# Proteins in single nuclei and single mono- and binucleate hepatocytes laser-microdissected from expanded FFPE mouse liver

A formalin-fixed, paraffin-embedded liver section from a 2-month-old female mouse was anchored into a swellable hydrogel and physically expanded. This makes individual cells and nuclei large enough to cut out by laser capture microdissection. Hepatocytes were identified by immunostaining for the asialoglycoprotein receptor ASGR1, and nuclei by a DNA stain. Single nuclei, whole hepatocytes with one nucleus and whole hepatocytes with two nuclei were each digested in a filter tip and analysed by data-independent acquisition on an Orbitrap Astral instrument.

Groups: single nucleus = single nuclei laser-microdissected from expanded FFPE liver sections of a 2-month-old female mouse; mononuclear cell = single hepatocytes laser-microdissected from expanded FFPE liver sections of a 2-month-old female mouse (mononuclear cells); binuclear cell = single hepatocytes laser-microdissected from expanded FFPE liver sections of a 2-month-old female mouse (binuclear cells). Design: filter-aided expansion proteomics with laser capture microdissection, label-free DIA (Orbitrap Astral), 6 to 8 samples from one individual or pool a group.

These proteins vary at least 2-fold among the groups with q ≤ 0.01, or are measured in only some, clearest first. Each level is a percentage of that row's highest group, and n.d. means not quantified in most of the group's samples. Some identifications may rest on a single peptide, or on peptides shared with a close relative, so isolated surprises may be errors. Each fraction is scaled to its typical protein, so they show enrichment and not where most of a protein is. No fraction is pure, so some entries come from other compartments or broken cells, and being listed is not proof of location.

Gene name	Description	single nucleus	mononuclear cell	binuclear cell
Mepce	7SK snRNA methylphosphate capping enzyme	100	10	15
Rrp9	U3 small nucleolar RNA-interacting protein 2	100	15	24
Fam50a	Protein FAM50A	100	n.d.	14
Utp18	U3 small nucleolar RNA-associated protein 18 homolog	100	21	19
Xrcc6	X-ray repair cross-complementing protein 6	100	20	30
Rpf2	Ribosome production factor 2 homolog	100	21	23
Nmnat1	Nicotinamide/nicotinic acid mononucleotide adenylyltransferase 1	100	18	28
Ncoa5	Nuclear receptor coactivator 5	100	24	28
Fip1l1	Pre-mRNA 3'-end-processing factor FIP1	100	19	27
H1-4	Histone H1.4	100	19	26
Zc3h18	Zinc finger CCCH domain-containing protein 18	100	24	19
Cpsf7	Cleavage and polyadenylation specificity factor subunit 7	100	22	28
Ik	Protein Red	100	26	37
Ints6	Integrator complex subunit 6	100	20	37
Dus3l	tRNA-dihydrouridine(47) synthase [NAD(P)(+)]-like	100	n.d.	21
Uba2	SUMO-activating enzyme subunit 2	100	23	40
Prpf3	U4/U6 small nuclear ribonucleoprotein Prp3	100	30	24
Ank3	Ankyrin-3	100	21	24
Kpna1	Importin subunit alpha-5	100	22	38
Zhx3	Zinc fingers and homeoboxes protein 3	100	24	30
Ppm1g	Protein phosphatase 1G	100	25	34
Pus1	Pseudouridylate synthase 1 homolog	100	23	36
Raly	RNA-binding protein Raly	100	24	36
Kpna2	Importin subunit alpha-1	100	27	44
Nup133	Nuclear pore complex protein Nup133	100	29	41
Parp1	Poly [ADP-ribose] polymerase 1	100	28	36
Cmtr1	Cap-specific mRNA (nucleoside-2'-O-)-methyltransferase 1	100	26	30
Rsl1d1	Ribosomal L1 domain-containing protein 1	100	31	37
Rbm25	RNA-binding protein 25	100	28	33
Mgst1	Microsomal glutathione S-transferase 1	30	100	71
Scp2	Sterol carrier protein 2	29	100	93
Actl6a	Actin-like protein 6A	100	31	48
Slc25a20	Mitochondrial carnitine/acylcarnitine carrier protein	33	100	89
IntS13	Integrator complex subunit 13	100	31	42
Cdk11b	Cyclin-dependent kinase 11B	100	31	46
Chd4	Chromodomain-helicase-DNA-binding protein 4	100	36	50
Srbd1	S1 RNA-binding domain-containing protein 1	100	n.d.	33
Mpc2	Mitochondrial pyruvate carrier 2	35	100	81
Pycr3	Pyrroline-5-carboxylate reductase 3	100	36	48
Abcb7	Iron-sulfur clusters transporter ABCB7, mitochondrial	39	100	91
Nudt7	Peroxisomal coenzyme A diphosphatase NUDT7	40	100	93
Abcd3	ATP-binding cassette sub-family D member 3	41	100	97
Slc25a1	Tricarboxylate transport protein, mitochondrial	44	100	83
Gpam	Glycerol-3-phosphate acyltransferase 1, mitochondrial	41	100	86
Dnajc8	DnaJ homolog subfamily C member 8	100	43	45
Ppp4r2	Serine/threonine-protein phosphatase 4 regulatory subunit 2	n.d.	47	100
Eml4	Echinoderm microtubule-associated protein-like 4	100	44	46
Acsm1	Acyl-coenzyme A synthetase ACSM1, mitochondrial	47	100	84
Fkbp5	Peptidyl-prolyl cis-trans isomerase FKBP5	100	49	57

The isolated nuclei are richest in nucleolar ribosome-biogenesis factors (Rrp9, Utp18, Rpf2, Rsl1d1), pre-mRNA processing and polyadenylation factors (Fip1l1, Cpsf7, Prpf3, Rbm25), nuclear import and pore proteins (Kpna1, Kpna2, Nup133), and DNA repair and chromatin proteins (Xrcc6, Parp1, Chd4, histone H1.4). Whole cells instead peak for mitochondrial, peroxisomal and microsomal enzymes such as Acsm1, Abcd3 and Mgst1, and mononucleate and binucleate hepatocytes look very similar. The nuclei were selected by DNA staining alone, so some may come from non-parenchymal cells, and all samples come from a single animal.